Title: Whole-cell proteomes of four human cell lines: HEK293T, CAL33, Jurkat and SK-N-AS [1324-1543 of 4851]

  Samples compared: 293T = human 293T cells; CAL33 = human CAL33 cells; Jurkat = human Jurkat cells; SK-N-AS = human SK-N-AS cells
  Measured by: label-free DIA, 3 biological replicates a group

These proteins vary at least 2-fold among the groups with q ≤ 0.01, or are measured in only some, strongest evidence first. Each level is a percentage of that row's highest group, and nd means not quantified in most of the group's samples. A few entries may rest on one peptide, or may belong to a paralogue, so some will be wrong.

  CDS1, Phosphatidate cytidylyltransferase 1; 293T = 8, CAL33 = 100, Jurkat = nd, SK-N-AS = nd
  CHORDC1, Cysteine and histidine-rich domain-containing protein 1; 293T = 100, CAL33 = 68, Jurkat = 82, SK-N-AS = 31
  LY6K, Lymphocyte antigen 6K; 293T = nd, CAL33 = 100, Jurkat = nd, SK-N-AS = 6
  MAP1A, Microtubule-associated protein 1A; 293T = 15, CAL33 = 20, Jurkat = 100, SK-N-AS = 78
  PPOX, Protoporphyrinogen oxidase; 293T = 49, CAL33 = 46, Jurkat = 20, SK-N-AS = 100
  THUMPD3, tRNA (guanine(6)-N(2))-methyltransferase THUMP3; 293T = 73, CAL33 = 28, Jurkat = 100, SK-N-AS = 42
  VAPA, Vesicle-associated membrane protein-associated protein A; 293T = 31, CAL33 = 98, Jurkat = 100, SK-N-AS = 93
  CBX2, Chromobox protein homolog 2; 293T = 100, CAL33 = 19, Jurkat = 55, SK-N-AS = 75
  TRIM14, Tripartite motif-containing protein 14; 293T = 13, CAL33 = 100, Jurkat = 51, SK-N-AS = 17
  IGSF3, Immunoglobulin superfamily member 3; 293T = 34, CAL33 = 100, Jurkat = 14, SK-N-AS = 26
  CHRNA3, Neuronal acetylcholine receptor subunit alpha-3; 293T = nd, CAL33 = nd, Jurkat = 11, SK-N-AS = 100
  ZNF503, Zinc finger protein 503; 293T = 100, CAL33 = 7, Jurkat = 26, SK-N-AS = 7
  LACTB, Serine beta-lactamase-like protein LACTB, mitochondrial; 293T = 27, CAL33 = 38, Jurkat = 100, SK-N-AS = 46
  B4GALT5, Beta-1,4-galactosyltransferase 5; 293T = 15, CAL33 = 100, Jurkat = 7, SK-N-AS = 27
  CPNE3, Copine-3; 293T = 70, CAL33 = 100, Jurkat = 26, SK-N-AS = 44
  GIPC1, PDZ domain-containing protein GIPC1; 293T = 47, CAL33 = 100, Jurkat = 28, SK-N-AS = 31
  ARHGAP45, Rho GTPase-activating protein 45; 293T = 4, CAL33 = 6, Jurkat = 100, SK-N-AS = 8
  ATL2, Atlastin-2; 293T = 65, CAL33 = 100, Jurkat = 28, SK-N-AS = 75
  SUGP2, SURP and G-patch domain-containing protein 2; 293T = 83, CAL33 = 28, Jurkat = 100, SK-N-AS = 61
  HMGCS1, Hydroxymethylglutaryl-CoA synthase, cytoplasmic; 293T = 31, CAL33 = 47, Jurkat = 100, SK-N-AS = 37
  GMNN, Geminin; 293T = 100, CAL33 = 25, Jurkat = 69, SK-N-AS = 45
  METTL13, eEF1A lysine and N-terminal methyltransferase; 293T = 55, CAL33 = 30, Jurkat = 39, SK-N-AS = 100
  TBC1D13, TBC1 domain family member 13; 293T = 90, CAL33 = 25, Jurkat = 53, SK-N-AS = 100
  RAC2, Ras-related C3 botulinum toxin substrate 2; 293T = 22, CAL33 = 49, Jurkat = 100, SK-N-AS = 48
  SELENOH, Selenoprotein H; 293T = 25, CAL33 = 30, Jurkat = 19, SK-N-AS = 100
  ZNF618, Zinc finger protein 618; 293T = 65, CAL33 = 57, Jurkat = 13, SK-N-AS = 100
  LIN7C, Protein lin-7 homolog C; 293T = 81, CAL33 = 100, Jurkat = 29, SK-N-AS = 45
  SHPK, Sedoheptulokinase; 293T = 100, CAL33 = 61, Jurkat = 62, SK-N-AS = 23
  ALKBH2, DNA oxidative demethylase ALKBH2; 293T = 77, CAL33 = 13, Jurkat = 100, SK-N-AS = 91
  CEP290, Centrosomal protein of 290 kDa; 293T = 100, CAL33 = 19, Jurkat = 40, SK-N-AS = 50
  ZNF280C, Zinc finger protein 280C; 293T = 100, CAL33 = 26, Jurkat = 53, SK-N-AS = 47
  RPS6KA5, Ribosomal protein S6 kinase alpha-5; 293T = 60, CAL33 = 80, Jurkat = 100, SK-N-AS = 25
  C1GALT1, Glycoprotein-N-acetylgalactosamine 3-beta-galactosyltransferase 1; 293T = 37, CAL33 = 100, Jurkat = 13, SK-N-AS = 53
  ZNF24, Zinc finger protein 24; 293T = 100, CAL33 = 22, Jurkat = 64, SK-N-AS = 52
  YIF1A, Protein YIF1A; 293T = 55, CAL33 = 73, Jurkat = 29, SK-N-AS = 100
  ASAH1, Acid ceramidase; 293T = 34, CAL33 = 28, Jurkat = 60, SK-N-AS = 100
  ATP1B3, Sodium/potassium-transporting ATPase subunit beta-3; 293T = 51, CAL33 = 100, Jurkat = 26, SK-N-AS = 39
  LIN7A, Protein lin-7 homolog A; 293T = 97, CAL33 = 100, Jurkat = 28, SK-N-AS = 53
  IPO7, Importin-7; 293T = 68, CAL33 = 83, Jurkat = 30, SK-N-AS = 100
  ZUP1, Zinc finger-containing ubiquitin peptidase 1; 293T = 100, CAL33 = 26, Jurkat = 53, SK-N-AS = 5
  SPACA9, Sperm acrosome-associated protein 9; 293T = 4, CAL33 = 100, Jurkat = 64, SK-N-AS = 10
  TFG, Protein TFG; 293T = 46, CAL33 = 100, Jurkat = 25, SK-N-AS = 71
  FANCD2, Fanconi anemia group D2 protein; 293T = 94, CAL33 = 35, Jurkat = 100, SK-N-AS = 24
  AGL, Glycogen debranching enzyme; 293T = 100, CAL33 = 65, Jurkat = 64, SK-N-AS = 29
  MDC1, Mediator of DNA damage checkpoint protein 1; 293T = 100, CAL33 = 41, Jurkat = 71, SK-N-AS = 27
  ACOT2, Acyl-coenzyme A thioesterase 2, mitochondrial; 293T = 100, CAL33 = 9, Jurkat = 11, SK-N-AS = 84
  EEF2K, Eukaryotic elongation factor 2 kinase; 293T = 27, CAL33 = 96, Jurkat = 67, SK-N-AS = 100
  HSDL1, Inactive hydroxysteroid dehydrogenase-like protein 1; 293T = 55, CAL33 = 20, Jurkat = 100, SK-N-AS = 30
  HIP1, Huntingtin-interacting protein 1; 293T = 100, CAL33 = 76, Jurkat = 20, SK-N-AS = 89
  STK17B, Serine/threonine-protein kinase 17B; 293T = 33, CAL33 = 20, Jurkat = 100, SK-N-AS = 52
  NFATC4, Nuclear factor of activated T-cells, cytoplasmic 4; 293T = 20, CAL33 = nd, Jurkat = 16, SK-N-AS = 100
  TGOLN2, Trans-Golgi network integral membrane protein 2; 293T = 31, CAL33 = 83, Jurkat = 30, SK-N-AS = 100
  LIG1, DNA ligase 1; 293T = 27, CAL33 = 31, Jurkat = 100, SK-N-AS = 32
  IQGAP1, Ras GTPase-activating-like protein IQGAP1; 293T = 32, CAL33 = 100, Jurkat = 46, SK-N-AS = 45
  SLC29A1, Equilibrative nucleoside transporter 1; 293T = 51, CAL33 = 54, Jurkat = 100, SK-N-AS = 24
  SYPL1, Synaptophysin-like protein 1; 293T = 26, CAL33 = 100, Jurkat = 47, SK-N-AS = 54
  FAM193B, Protein FAM193B; 293T = 100, CAL33 = 17, Jurkat = 58, SK-N-AS = 20
  ANTXR1, Anthrax toxin receptor 1; 293T = 20, CAL33 = 5, Jurkat = 13, SK-N-AS = 100
  SIGIRR, Single Ig IL-1-related receptor; 293T = 4, CAL33 = 77, Jurkat = 100, SK-N-AS = nd
  CLIC1, Chloride intracellular channel protein 1; 293T = 26, CAL33 = 93, Jurkat = 45, SK-N-AS = 100
  CTSA, Lysosomal protective protein; 293T = 29, CAL33 = 69, Jurkat = 27, SK-N-AS = 100
  ERCC5, DNA excision repair protein ERCC-5; 293T = 26, CAL33 = 53, Jurkat = 100, SK-N-AS = 46
  DYNC2LI1, Cytoplasmic dynein 2 light intermediate chain 1; 293T = 100, CAL33 = 33, Jurkat = 15, SK-N-AS = 30
  TTC7A, Tetratricopeptide repeat protein 7A; 293T = 14, CAL33 = 100, Jurkat = 64, SK-N-AS = nd
  RAB2A, Ras-related protein Rab-2A; 293T = 35, CAL33 = 100, Jurkat = 32, SK-N-AS = 56
  VARS2, Valine--tRNA ligase, mitochondrial; 293T = 40, CAL33 = 21, Jurkat = 100, SK-N-AS = 26
  VWA8, von Willebrand factor A domain-containing protein 8; 293T = 34, CAL33 = 100, Jurkat = 71, SK-N-AS = 32
  TMOD1, Tropomodulin-1; 293T = 34, CAL33 = 63, Jurkat = 7, SK-N-AS = 100
  PEG10, Retrotransposon-derived protein PEG10; 293T = 6, CAL33 = 43, Jurkat = 13, SK-N-AS = 100
  ECI1, Enoyl-CoA delta isomerase 1, mitochondrial; 293T = 32, CAL33 = 100, Jurkat = nd, SK-N-AS = 26
  ELP2, Elongator complex protein 2; 293T = 100, CAL33 = 29, Jurkat = 84, SK-N-AS = 91
  SIRT1, NAD-dependent protein deacetylase sirtuin-1; 293T = 100, CAL33 = 27, Jurkat = 66, SK-N-AS = 46
  DST, Dystonin; 293T = 39, CAL33 = 25, Jurkat = 17, SK-N-AS = 100
  HDLBP, High density lipoprotein binding protein (Vigilin), isoform CRA_a; 293T = 74, CAL33 = 100, Jurkat = 31, SK-N-AS = 86
  STAU1, Double-stranded RNA-binding protein Staufen homolog 1; 293T = 45, CAL33 = 100, Jurkat = 27, SK-N-AS = 50
  GIMAP1, GTPase IMAP family member 1; 293T = nd, CAL33 = 22, Jurkat = 100, SK-N-AS = 3
  NANS, N-acetylneuraminate-9-phosphate synthase; 293T = 52, CAL33 = 100, Jurkat = 28, SK-N-AS = 42
  CNTNAP1, Contactin-associated protein 1; 293T = 20, CAL33 = 23, Jurkat = 11, SK-N-AS = 100
  NUSAP1, Nucleolar and spindle-associated protein 1; 293T = 37, CAL33 = 36, Jurkat = 100, SK-N-AS = 25
  ACYP1, Acylphosphatase-1; 293T = 53, CAL33 = 29, Jurkat = 100, SK-N-AS = 26
  LGALS3, Galectin-3; 293T = 5, CAL33 = 100, Jurkat = 48, SK-N-AS = 48
  IGF2R, Cation-independent mannose-6-phosphate receptor; 293T = 42, CAL33 = 31, Jurkat = 100, SK-N-AS = 37
  PLEKHF1, Pleckstrin homology domain-containing family F member 1; 293T = 22, CAL33 = 100, Jurkat = 78, SK-N-AS = 21
  RDH13, Retinol dehydrogenase 13; 293T = 57, CAL33 = 100, Jurkat = 41, SK-N-AS = 21
  SLAIN2, SLAIN motif-containing protein 2; 293T = 25, CAL33 = 100, Jurkat = 49, SK-N-AS = 72
  TES, Testin; 293T = 20, CAL33 = 100, Jurkat = 6, SK-N-AS = 12
  FGFR1OP2, FGFR1 oncogene partner 2; 293T = 30, CAL33 = 26, Jurkat = 100, SK-N-AS = 15
  SACM1L, Phosphatidylinositol-3-phosphatase SAC1; 293T = 57, CAL33 = 31, Jurkat = 100, SK-N-AS = 33
  COL6A1, Collagen alpha-1(VI) chain; 293T = 34, CAL33 = 11, Jurkat = 13, SK-N-AS = 100
  FAM210A, Protein FAM210A; 293T = 22, CAL33 = 100, Jurkat = 55, SK-N-AS = 67
  FEM1B, Protein fem-1 homolog B; 293T = 100, CAL33 = 82, Jurkat = 17, SK-N-AS = 66
  SGTB, Small glutamine-rich tetratricopeptide repeat-containing protein beta; 293T = 100, CAL33 = 23, Jurkat = 51, SK-N-AS = 49
  HBS1L, HBS1-like protein; 293T = 100, CAL33 = 56, Jurkat = 96, SK-N-AS = 33
  SUFU, Suppressor of fused homolog; 293T = 100, CAL33 = 41, Jurkat = 23, SK-N-AS = 86
  GCFC2, Intron Large complex component GCFC2; 293T = 100, CAL33 = 29, Jurkat = 43, SK-N-AS = 31
  SEPTIN8, Septin-8; 293T = 50, CAL33 = 100, Jurkat = 31, SK-N-AS = 84
  RASSF8, Ras association domain-containing protein 8; 293T = 40, CAL33 = 16, Jurkat = nd, SK-N-AS = 100
  SALL1, Sal-like protein 1; 293T = 100, CAL33 = 21, Jurkat = 14, SK-N-AS = 9
  UGGT2, UDP-glucose:glycoprotein glucosyltransferase 2; 293T = 30, CAL33 = 15, Jurkat = nd, SK-N-AS = 100
  ADK, Adenosine kinase; 293T = 48, CAL33 = 100, Jurkat = 31, SK-N-AS = 83
  AGTRAP, Type-1 angiotensin II receptor-associated protein; 293T = 67, CAL33 = 100, Jurkat = 26, SK-N-AS = 75
  PDK3, [Pyruvate dehydrogenase (acetyl-transferring)] kinase isozyme 3, mitochondrial; 293T = 100, CAL33 = 23, Jurkat = 89, SK-N-AS = 26
  ACP5, Tartrate-resistant acid phosphatase type 5; 293T = nd, CAL33 = 100, Jurkat = nd, SK-N-AS = 8
  BACC1, BPTF-associated chromatin complex component 1; 293T = 100, CAL33 = 72, Jurkat = 81, SK-N-AS = 27
  ZBTB7A, Zinc finger and BTB domain-containing protein 7A; 293T = 28, CAL33 = 100, Jurkat = 47, SK-N-AS = 34
  TLE1, Transducin-like enhancer protein 1; 293T = 100, CAL33 = 69, Jurkat = 19, SK-N-AS = 21
  OTUB2, Ubiquitin thioesterase OTUB2; 293T = 100, CAL33 = 6, Jurkat = 21, SK-N-AS = 27
  AHDC1, Transcription factor Gibbin; 293T = 22, CAL33 = 100, Jurkat = 48, SK-N-AS = 84
  TSPO, Translocator protein; 293T = 43, CAL33 = 100, Jurkat = 17, SK-N-AS = 60
  ATP6V0A1, V-type proton ATPase 116 kDa subunit a 1; 293T = 94, CAL33 = 100, Jurkat = 32, SK-N-AS = 48
  PTPN2, Tyrosine-protein phosphatase non-receptor type 2; 293T = 27, CAL33 = 62, Jurkat = 100, SK-N-AS = 43
  TRIM5, Tripartite motif-containing protein 5; 293T = 22, CAL33 = 100, Jurkat = 39, SK-N-AS = 47
  ATP2A3, Sarcoplasmic/endoplasmic reticulum calcium ATPase 3; 293T = 6, CAL33 = 45, Jurkat = 100, SK-N-AS = 25
  SBDS, Ribosome maturation protein SBDS; 293T = 100, CAL33 = 64, Jurkat = 25, SK-N-AS = 61
  FAT4, Protocadherin Fat 4; 293T = 6, CAL33 = 7, Jurkat = nd, SK-N-AS = 100
  MOCS1, Molybdenum cofactor biosynthesis protein 1; 293T = 21, CAL33 = nd, Jurkat = 100, SK-N-AS = 10
  CCND3, G1/S-specific cyclin-D3; 293T = nd, CAL33 = 16, Jurkat = 100, SK-N-AS = 25
  GSPT2, Eukaryotic peptide chain release factor GTP-binding subunit ERF3B; 293T = 14, CAL33 = 54, Jurkat = 66, SK-N-AS = 100
  PGK1, Phosphoglycerate kinase 1; 293T = 33, CAL33 = 43, Jurkat = 100, SK-N-AS = 47
  NOMO1, BOS complex subunit NOMO1; 293T = 63, CAL33 = 82, Jurkat = 23, SK-N-AS = 100
  DLG5, Disks large homolog 5; 293T = 21, CAL33 = 100, Jurkat = 20, SK-N-AS = 29
  SMURF2, E3 ubiquitin-protein ligase SMURF2; 293T = 33, CAL33 = 28, Jurkat = 19, SK-N-AS = 100
  MICAL3, [F-actin]-monooxygenase MICAL3; 293T = 62, CAL33 = 95, Jurkat = 28, SK-N-AS = 100
  ECH1, Delta(3,5)-Delta(2,4)-dienoyl-CoA isomerase, mitochondrial; 293T = 24, CAL33 = 34, Jurkat = 100, SK-N-AS = 54
  PARD6B, Partitioning defective 6 homolog beta; 293T = 100, CAL33 = 32, Jurkat = 48, SK-N-AS = 25
  ODR4, Protein odr-4 homolog; 293T = 59, CAL33 = 51, Jurkat = 28, SK-N-AS = 100
  BRD1, Bromodomain-containing protein 1; 293T = 43, CAL33 = 41, Jurkat = 100, SK-N-AS = 16
  KIF13B, Kinesin-like protein KIF13B; 293T = 26, CAL33 = 37, Jurkat = 58, SK-N-AS = 100
  YIF1B, Protein YIF1B; 293T = 49, CAL33 = 23, Jurkat = 47, SK-N-AS = 100
  FAM162A, Protein FAM162A; 293T = 59, CAL33 = 75, Jurkat = 100, SK-N-AS = 31
  FBXO38, F-box only protein 38; 293T = 17, CAL33 = 42, Jurkat = 100, SK-N-AS = 61
  COL5A1, Collagen alpha-1(V) chain; 293T = 8, CAL33 = 15, Jurkat = 3, SK-N-AS = 100
  ITPR1, Inositol 1,4,5-trisphosphate-gated calcium channel ITPR1; 293T = 23, CAL33 = 100, Jurkat = 90, SK-N-AS = 70
  KLF4, Krueppel-like factor 4; 293T = nd, CAL33 = 100, Jurkat = nd, SK-N-AS = 13
  UHRF2, E3 ubiquitin-protein ligase UHRF2; 293T = 26, CAL33 = 100, Jurkat = 88, SK-N-AS = 40
  DBNL, Drebrin-like protein; 293T = 32, CAL33 = 100, Jurkat = 48, SK-N-AS = 60
  BCL3, B-cell lymphoma 3 protein; 293T = nd, CAL33 = 70, Jurkat = 4, SK-N-AS = 100
  VAMP5, Vesicle-associated membrane protein 5; 293T = 7, CAL33 = 9, Jurkat = 100, SK-N-AS = 96
  PDXK, Pyridoxal kinase; 293T = 52, CAL33 = 100, Jurkat = 29, SK-N-AS = 33
  CEP295, Centrosomal protein of 295 kDa; 293T = 40, CAL33 = 30, Jurkat = 100, SK-N-AS = 17
  IMPACT, Protein IMPACT; 293T = 59, CAL33 = 50, Jurkat = 10, SK-N-AS = 100
  INPP4A, Inositol polyphosphate-4-phosphatase type I A; 293T = 32, CAL33 = 27, Jurkat = 100, SK-N-AS = 23
  SESN2, Sestrin-2; 293T = 100, CAL33 = 23, Jurkat = 40, SK-N-AS = 11
  SMIM8, Small integral membrane protein 8; 293T = 100, CAL33 = 11, Jurkat = 70, SK-N-AS = 29
  B4GALT1, Beta-1,4-galactosyltransferase 1; 293T = 27, CAL33 = 100, Jurkat = 23, SK-N-AS = 41
  ALG2, Alpha-1,3/1,6-mannosyltransferase ALG2; 293T = 27, CAL33 = 100, Jurkat = 29, SK-N-AS = 45
  ARPIN, Arpin; 293T = 72, CAL33 = 39, Jurkat = 19, SK-N-AS = 100
  PRPS1, Ribose-phosphate pyrophosphokinase 1; 293T = 100, CAL33 = 32, Jurkat = 84, SK-N-AS = 40
  LMCD1, LIM and cysteine-rich domains protein 1; 293T = 26, CAL33 = 100, Jurkat = 24, SK-N-AS = 65
  DLG3, Disks large homolog 3; 293T = 100, CAL33 = 12, Jurkat = 44, SK-N-AS = 21
  MIGA1, Mitoguardin 1; 293T = 100, CAL33 = 55, Jurkat = 22, SK-N-AS = 50
  RAB34, Ras-related protein Rab-34; 293T = 17, CAL33 = 100, Jurkat = nd, SK-N-AS = 57
  ARIH2, E3 ubiquitin-protein ligase ARIH2; 293T = 100, CAL33 = 28, Jurkat = 84, SK-N-AS = 47
  GINS4, DNA replication complex GINS protein SLD5; 293T = 100, CAL33 = 27, Jurkat = 67, SK-N-AS = 30
  AP5Z1, AP-5 complex subunit zeta-1; 293T = 18, CAL33 = 100, Jurkat = 33, SK-N-AS = 35
  AGTPBP1, Cytosolic carboxypeptidase 1; 293T = 100, CAL33 = 23, Jurkat = 51, SK-N-AS = 38
  RASA2, Ras GTPase-activating protein 2; 293T = 25, CAL33 = 37, Jurkat = 100, SK-N-AS = 22
  MCAT, Malonyl-CoA-acyl carrier protein transacylase, mitochondrial; 293T = 87, CAL33 = 90, Jurkat = 100, SK-N-AS = 29
  MLX, Max-like protein X; 293T = 100, CAL33 = 17, Jurkat = 85, SK-N-AS = 86
  COL1A1, Collagen alpha-1(I) chain; 293T = 12, CAL33 = 22, Jurkat = 16, SK-N-AS = 100
  ZNF688, Zinc finger protein 688; 293T = 100, CAL33 = 8, Jurkat = 18, SK-N-AS = 8
  GFM1, Elongation factor G, mitochondrial; 293T = 64, CAL33 = 100, Jurkat = 32, SK-N-AS = 100
  PRRT4, Proline-rich transmembrane protein 4; 293T = 5, CAL33 = nd, Jurkat = nd, SK-N-AS = 100
  TXNRD2, Thioredoxin reductase 2, mitochondrial; 293T = 85, CAL33 = 100, Jurkat = 25, SK-N-AS = 72
  USP28, Ubiquitin carboxyl-terminal hydrolase 28; 293T = 95, CAL33 = 100, Jurkat = 18, SK-N-AS = 36
  EPHA7, Ephrin type-A receptor 7; 293T = 56, CAL33 = 99, Jurkat = 30, SK-N-AS = 100
  TOMM70, Mitochondrial import receptor subunit TOM70; 293T = 56, CAL33 = 100, Jurkat = 28, SK-N-AS = 90
  DDX11, ATP-dependent DNA helicase DDX11; 293T = 94, CAL33 = 35, Jurkat = 100, SK-N-AS = 25
  RFTN1, Raftlin; 293T = 11, CAL33 = 17, Jurkat = 100, SK-N-AS = 12
  ZNF654, Zinc finger protein 654; 293T = 19, CAL33 = 42, Jurkat = 100, SK-N-AS = 30
  RNF138, E3 ubiquitin-protein ligase RNF138; 293T = 100, CAL33 = 17, Jurkat = 54, SK-N-AS = 16
  SLC35B2, Adenosine 3'-phospho 5'-phosphosulfate transporter 1; 293T = 26, CAL33 = 56, Jurkat = 26, SK-N-AS = 100
  PHLDB2, Pleckstrin homology-like domain family B member 2; 293T = 15, CAL33 = 100, Jurkat = 17, SK-N-AS = 8
  N4BP2L2, NEDD4-binding protein 2-like 2; 293T = 85, CAL33 = 49, Jurkat = 100, SK-N-AS = 27
  CGN, Cingulin; 293T = 71, CAL33 = 80, Jurkat = 100, SK-N-AS = 7
  SHARPIN, Sharpin; 293T = 14, CAL33 = 100, Jurkat = 33, SK-N-AS = 94
  ARHGEF1, Rho guanine nucleotide exchange factor 1; 293T = 30, CAL33 = 71, Jurkat = 98, SK-N-AS = 100
  PCDH7, Protocadherin-7; 293T = 21, CAL33 = 100, Jurkat = nd, SK-N-AS = 43
  TP53BP2, Apoptosis-stimulating of p53 protein 2; 293T = 100, CAL33 = 54, Jurkat = 31, SK-N-AS = 92
  USE1, Vesicle transport protein USE1; 293T = 27, CAL33 = 35, Jurkat = 100, SK-N-AS = 62
  SCRN3, Secernin-3; 293T = 76, CAL33 = 31, Jurkat = 41, SK-N-AS = 100
  SPRYD7, SPRY domain-containing protein 7; 293T = 69, CAL33 = 100, Jurkat = 12, SK-N-AS = 46
  ITPK1, Inositol-tetrakisphosphate 1-kinase; 293T = 67, CAL33 = 100, Jurkat = 43, SK-N-AS = 30
  RRAS, Ras-related protein R-Ras; 293T = 13, CAL33 = 100, Jurkat = 25, SK-N-AS = 70
  KANK1, KN motif and ankyrin repeat domain-containing protein 1; 293T = 17, CAL33 = 100, Jurkat = 11, SK-N-AS = 10
  MAN2A1, Alpha-mannosidase 2; 293T = 24, CAL33 = 100, Jurkat = 24, SK-N-AS = 51
  YAE1, Protein YAE1 homolog; 293T = 71, CAL33 = 80, Jurkat = 25, SK-N-AS = 100
  DHX57, Putative ATP-dependent RNA helicase DHX57; 293T = 100, CAL33 = 67, Jurkat = 25, SK-N-AS = 88
  CCDC97, Coiled-coil domain-containing protein 97; 293T = 82, CAL33 = 32, Jurkat = 100, SK-N-AS = 51
  FBRSL1, Fibrosin-1-like protein; 293T = 100, CAL33 = 16, Jurkat = 87, SK-N-AS = 42
  PDLIM2, PDZ and LIM domain protein 2; 293T = 29, CAL33 = 100, Jurkat = 55, SK-N-AS = 58
  CCNB1, G2/mitotic-specific cyclin-B1; 293T = 22, CAL33 = 100, Jurkat = 30, SK-N-AS = 27
  CCDC117, Coiled-coil domain-containing protein 117; 293T = 100, CAL33 = 24, Jurkat = 93, SK-N-AS = 27
  FTL, Ferritin light chain; 293T = 11, CAL33 = 7, Jurkat = 37, SK-N-AS = 100
  QSER1, Glutamine and serine-rich protein 1; 293T = 100, CAL33 = 95, Jurkat = 31, SK-N-AS = 73
  WDR41, WD repeat-containing protein 41; 293T = 100, CAL33 = 27, Jurkat = 82, SK-N-AS = 47
  GSDMD, Gasdermin-D; 293T = 12, CAL33 = 85, Jurkat = 100, SK-N-AS = 91
  DAG1, Dystroglycan 1; 293T = 100, CAL33 = 94, Jurkat = 27, SK-N-AS = 48
  UBQLN4, Ubiquilin-4; 293T = 64, CAL33 = 53, Jurkat = 25, SK-N-AS = 100
  IDH3G, Isocitrate dehydrogenase [NAD] subunit gamma, mitochondrial; 293T = 100, CAL33 = 70, Jurkat = 21, SK-N-AS = 50
  FAM98C, Protein FAM98C; 293T = 53, CAL33 = 83, Jurkat = 100, SK-N-AS = 16
  NT5DC1, 5'-nucleotidase domain-containing protein 1; 293T = 100, CAL33 = 89, Jurkat = 71, SK-N-AS = 34
  CEP164, Centrosomal protein of 164 kDa; 293T = 100, CAL33 = 64, Jurkat = 11, SK-N-AS = 28
  PKM, Pyruvate kinase PKM; 293T = 35, CAL33 = 81, Jurkat = 46, SK-N-AS = 100
  POP1, Ribonucleases P/MRP protein subunit POP1; 293T = 50, CAL33 = 100, Jurkat = 32, SK-N-AS = 41
  TMEM154, Transmembrane protein 154; 293T = nd, CAL33 = 100, Jurkat = nd, SK-N-AS = 14
  TRIM2, Tripartite motif-containing protein 2; 293T = 62, CAL33 = 49, Jurkat = 15, SK-N-AS = 100
  DTL, Denticleless protein homolog; 293T = 61, CAL33 = 30, Jurkat = 100, SK-N-AS = 24
  HACL1, 2-hydroxyacyl-CoA lyase 1; 293T = 100, CAL33 = 25, Jurkat = 54, SK-N-AS = 26
  DNAJB4, DnaJ homolog subfamily B member 4; 293T = 40, CAL33 = 100, Jurkat = 23, SK-N-AS = 52
  G6PC3, Glucose-6-phosphatase 3; 293T = 64, CAL33 = 25, Jurkat = 73, SK-N-AS = 100
  BRD2, Bromodomain-containing protein 2; 293T = 100, CAL33 = 44, Jurkat = 71, SK-N-AS = 29
  UBE2T, Ubiquitin-conjugating enzyme E2 T; 293T = 100, CAL33 = 50, Jurkat = 25, SK-N-AS = 55
  SCML2, Sex comb on midleg-like protein 2; 293T = 100, CAL33 = 10, Jurkat = 87, SK-N-AS = 33
  NTAN1, Protein N-terminal asparagine amidohydrolase; 293T = 20, CAL33 = 38, Jurkat = 50, SK-N-AS = 100
  ST3GAL4, CMP-N-acetylneuraminate-beta-galactosamide-alpha-2,3-sialyltransferase 4; 293T = 25, CAL33 = 100, Jurkat = 21, SK-N-AS = 68
  FUT8, Alpha-(1,6)-fucosyltransferase; 293T = 78, CAL33 = 19, Jurkat = 100, SK-N-AS = 86
  ARL4C, ADP-ribosylation factor-like protein 4C; 293T = 13, CAL33 = 100, Jurkat = 33, SK-N-AS = 30
  LMF2, Lipase maturation factor 2; 293T = 39, CAL33 = 100, Jurkat = 27, SK-N-AS = 42
  EHD3, EH domain-containing protein 3; 293T = 99, CAL33 = 58, Jurkat = 17, SK-N-AS = 100